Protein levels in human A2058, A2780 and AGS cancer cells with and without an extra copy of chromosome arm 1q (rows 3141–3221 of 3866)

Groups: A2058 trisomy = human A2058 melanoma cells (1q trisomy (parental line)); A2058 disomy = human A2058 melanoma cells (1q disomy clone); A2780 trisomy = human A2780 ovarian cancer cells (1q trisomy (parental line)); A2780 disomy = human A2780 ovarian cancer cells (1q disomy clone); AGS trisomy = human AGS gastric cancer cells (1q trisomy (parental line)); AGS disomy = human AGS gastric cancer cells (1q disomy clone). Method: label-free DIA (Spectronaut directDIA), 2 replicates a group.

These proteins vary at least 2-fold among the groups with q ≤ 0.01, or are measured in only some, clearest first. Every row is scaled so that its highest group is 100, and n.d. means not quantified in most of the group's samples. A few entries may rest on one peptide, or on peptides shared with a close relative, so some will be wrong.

| Symbol | Protein id | Protein | A2058 trisomy | A2058 disomy | A2780 trisomy | A2780 disomy | AGS trisomy | AGS disomy |
| --- | --- | --- | --- | --- | --- | --- | --- | --- |
| CPN1 | P15169 | Carboxypeptidase N catalytic chain | 50 | 100 | 28 | 30 | 53 | 61 |
| ASB6 | Q9NWX5 | Ankyrin repeat and SOCS box protein 6 | 71 | 100 | 57 | 38 | 54 | 54 |
| ACAD8 | Q9UKU7 | Isobutyryl-CoA dehydrogenase, mitochondrial | 76 | 64 | 49 | 80 | 82 | 100 |
| CUTC | Q9NTM9 | Copper homeostasis protein cutC homolog | 100 | 86 | 63 | 56 | 45 | 50 |
| ECM1 | Q16610 | Extracellular matrix protein 1 | 100 | 28 | n.d. | n.d. | 51 | 75 |
| SLC35C2 | Q9NQQ7 | Solute carrier family 35 member C2 | 82 | 100 | 41 | 35 | 34 | 44 |
| AASDHPPT | Q9NRN7 | L-aminoadipate-semialdehyde dehydrogenase-phosphopantetheinyl transferase | 62 | 64 | 88 | 100 | 54 | 47 |
| INAFM1 | C9JVW0 | Putative transmembrane protein INAFM1 | 28 | 43 | 100 | 75 | n.d. | 37 |
| RALA | P11233 | Ras-related protein Ral-A | 79 | 88 | 48 | 49 | 88 | 100 |
| TRIM38 | O00635 | E3 ubiquitin-protein ligase TRIM38 | 52 | 100 | n.d. | n.d. | 27 | 33 |
| VPS13A | Q96RL7 | Intermembrane lipid transfer protein VPS13A | 53 | 46 | 89 | 100 | 59 | 66 |
| STX12 | Q86Y82 | Syntaxin-12 | 99 | 100 | 45 | 52 | 78 | 88 |
| PLEKHA4 | Q9H4M7 | Pleckstrin homology domain-containing family A member 4 | 100 | 29 | 35 | 38 | 55 | 91 |
| XRCC3 | O43542 | DNA repair protein XRCC3 | 42 | 51 | 100 | 85 | 52 | 54 |
| PRRC2A | P48634 | Protein PRRC2A | 85 | 100 | 86 | 77 | 48 | 54 |
| SUMO3 | P55854 | Small ubiquitin-related modifier 3 | 94 | 100 | 41 | 45 | 98 | 89 |
| NFU1 | Q9UMS0 | NFU1 iron-sulfur cluster scaffold homolog, mitochondrial | 62 | 60 | 84 | 100 | 49 | 56 |
| ATXN2 | Q99700 | Ataxin-2 | 61 | 47 | 86 | 100 | 51 | 59 |
| MFSD14B | Q5SR56 | Hippocampus abundant transcript-like protein 1 | 74 | 100 | 55 | 51 | 37 | 30 |
| HDGF | P51858 | Hepatoma-derived growth factor | 72 | 76 | 74 | 44 | 100 | 68 |
| TTC33 | Q6PID6 | Tetratricopeptide repeat protein 33 | 88 | 75 | 54 | 100 | 30 | 27 |
| SSR4 | P51571 | Translocon-associated protein subunit delta | 69 | 100 | 55 | 41 | 68 | 78 |
| TIMM22 | Q9Y584 | Mitochondrial import inner membrane translocase subunit Tim22 | 94 | 100 | 67 | 79 | 47 | 55 |
| ADPRS | Q9NX46 | ADP-ribosylhydrolase ARH3 | 67 | 73 | 50 | 62 | 83 | 100 |
| TAF1B | Q53T94 | TATA box-binding protein-associated factor RNA polymerase I subunit B | 92 | 75 | 100 | 91 | 53 | 37 |
| UBTD2 | Q8WUN7 | Ubiquitin domain-containing protein 2 | 60 | 40 | 72 | 69 | 100 | 79 |
| MAPKAPK2 | P49137 | MAP kinase-activated protein kinase 2 | 73 | 58 | 73 | 48 | 100 | 74 |
| TPST1 | O60507 | Protein-tyrosine sulfotransferase 1 | 100 | 91 | 77 | 50 | 31 | 38 |
| ECHS1 | P30084 | Enoyl-CoA hydratase, mitochondrial | 82 | 69 | 50 | 73 | 93 | 100 |
| LIMS1 | P48059 | LIM and senescent cell antigen-like-containing domain protein 1 | 69 | 100 | 26 | 32 | 64 | 78 |
| TFAP2A | P05549 | Transcription factor AP-2-alpha | 90 | 100 | 92 | 88 | 27 | 29 |
| BSG | P35613 | Basigin | 42 | 50 | 53 | 44 | 81 | 100 |
| WLS | Q5T9L3 | Protein wntless homolog | 99 | 100 | 42 | 71 | 28 | 51 |
| TRAPPC6B | Q86SZ2 | Trafficking protein particle complex subunit 6B | 48 | 50 | 51 | 47 | 100 | 83 |
| SLC35E1 | Q96K37 | Solute carrier family 35 member E1 | 62 | 100 | 47 | 51 | 61 | 59 |
| TMLHE | Q9NVH6 | Trimethyllysine dioxygenase, mitochondrial | 43 | 49 | 91 | 100 | 47 | 62 |
| RAB5B | P61020 | Ras-related protein Rab-5B | 100 | 65 | 45 | 52 | 73 | 64 |
| NCOR2 | Q9Y618 | Nuclear receptor corepressor 2 | 78 | 100 | 56 | 47 | 80 | 68 |
| ECSIT | Q9BQ95 | Evolutionarily conserved signaling intermediate in Toll pathway, mitochondrial | 57 | 53 | 100 | 87 | 43 | 53 |
| SFT2D3 | Q587I9 | Vesicle transport protein SFT2C | 100 | 88 | 58 | 46 | 59 | 39 |
| PHC2 | Q8IXK0 | Polyhomeotic-like protein 2 | 91 | 100 | 58 | 87 | 55 | 47 |
| ACSL3 | O95573 | Fatty acid CoA ligase Acsl3 | 100 | 89 | 43 | 39 | 58 | 88 |
| PHF1 | O43189 | PHD finger protein 1 | 60 | 100 | 35 | 27 | n.d. | n.d. |
| FAM241A | Q8N8J7 | Uncharacterized protein FAM241A | 46 | 100 | n.d. | n.d. | 26 | 45 |
| HSPA13 | P48723 | Heat shock 70 kDa protein 13 | 63 | 100 | 53 | 47 | 36 | 45 |
| PLGRKT | Q9HBL7 | Plasminogen receptor (KT) | 71 | 100 | 73 | 89 | 38 | 31 |
| RASA1 | P20936 | Ras GTPase-activating protein 1 | 49 | 69 | 79 | 84 | 96 | 100 |
| ABHD5 | Q8WTS1 | 1-acylglycerol-3-phosphate O-acyltransferase ABHD5 | 57 | 100 | 47 | 53 | 55 | 80 |
| ARMC5 | Q96C12 | Armadillo repeat-containing protein 5 | 44 | 56 | 100 | 88 | 88 | 64 |
| SHARPIN | Q9H0F6 | Sharpin | 91 | 100 | 39 | 61 | 88 | 59 |
| GLS2 | Q9UI32 | Glutaminase liver isoform, mitochondrial | n.d. | n.d. | 25 | 100 | n.d. | n.d. |
| NPM3 | O75607 | Nucleoplasmin-3 | 87 | 100 | 70 | 92 | 46 | 53 |
| FCGRT | P55899 | IgG receptor FcRn large subunit p51 | 41 | 73 | 31 | 62 | 100 | 100 |
| TMEM161A | Q9NX61 | Transmembrane protein 161A | 35 | 36 | 100 | 64 | 31 | 30 |
| GAMT | Q14353 | Guanidinoacetate N-methyltransferase | 66 | 50 | 100 | 97 | 75 | 85 |
| CEP135 | Q66GS9 | Centrosomal protein of 135 kDa | 33 | 43 | 72 | 68 | 100 | 97 |
| CDC42 | P60953 | Cell division control protein 42 homolog | 52 | 61 | 41 | 49 | 94 | 100 |
| RAB31 | Q13636 | Ras-related protein Rab-31 | 34 | 100 | 33 | 49 | n.d. | n.d. |
| MAGED1 | Q9Y5V3 | Melanoma-associated antigen D1 | 47 | 41 | 100 | 88 | 32 | 30 |
| CCDC25 | Q86WR0 | Coiled-coil domain-containing protein 25 | 75 | 73 | 79 | 100 | 47 | 55 |
| ERGIC3 | Q9Y282 | Endoplasmic reticulum-Golgi intermediate compartment protein 3 | 68 | 100 | 50 | 44 | 77 | 89 |
| EPHB4 | P54760 | Ephrin type-B receptor 4 | 41 | 45 | 78 | 43 | 72 | 100 |
| HM13 | Q8TCT9 | Signal peptide peptidase | 63 | 79 | 47 | 32 | 72 | 100 |
| PIP4P2 | Q8N4L2 | Type 2 phosphatidylinositol 4,5-bisphosphate 4-phosphatase | 100 | 97 | 41 | 54 | n.d. | n.d. |
| MYO19 | Q96H55 | Unconventional myosin-XIX | 100 | 76 | 48 | 55 | 44 | 45 |
| TSPAN1 | O60635 | Tetraspanin-1 | n.d. | n.d. | n.d. | n.d. | 29 | 100 |
| GPATCH11 | Q8N954 | G patch domain-containing protein 11 | 100 | 87 | 84 | 82 | 47 | 56 |
| SMG9 | Q9H0W8 | Nonsense-mediated mRNA decay factor SMG9 | 60 | 64 | 47 | 44 | 93 | 100 |
| DYNC2LI1 | Q8TCX1 | Cytoplasmic dynein 2 light intermediate chain 1 | 27 | n.d. | 100 | 94 | n.d. | n.d. |
| SNAPC1 | Q16533 | snRNA-activating protein complex subunit 1 | 70 | 100 | 74 | 52 | 35 | 44 |
| EDEM3 | Q9BZQ6 | ER degradation-enhancing alpha-mannosidase-like protein 3 | 100 | 86 | 71 | 56 | 76 | 47 |
| ATP11C | Q8NB49 | Phospholipid-transporting ATPase IG | 42 | 47 | 100 | 62 | 48 | 53 |
| RCN1 | Q15293 | Reticulocalbin-1 | 43 | 84 | 34 | 43 | 61 | 100 |
| DPY19L1 | Q2PZI1 | Protein C-mannosyl-transferase DPY19L1 | 87 | 94 | 36 | 32 | 82 | 100 |
| COX20 | Q5RI15 | Cytochrome c oxidase assembly protein COX20, mitochondrial | 41 | 48 | 54 | 44 | 84 | 100 |
| CYBRD1 | Q53TN4 | Plasma membrane ascorbate-dependent reductase CYBRD1 | 61 | 41 | 100 | 72 | n.d. | n.d. |
| LPXN | O60711 | Leupaxin | 32 | 100 | n.d. | n.d. | 45 | 51 |
| RGP1 | Q92546 | RAB6A-GEF complex partner protein 2 | 35 | n.d. | 99 | 100 | 70 | 76 |
| THUMPD1 | Q9NXG2 | THUMP domain-containing protein 1 | 74 | 68 | 58 | 49 | 100 | 88 |
| DLG3 | Q92796 | Disks large homolog 3 | n.d. | 38 | 71 | 75 | 100 | 74 |
| ME3 | Q16798 | NADP-dependent malic enzyme, mitochondrial | 95 | 65 | 100 | 90 | 43 | 51 |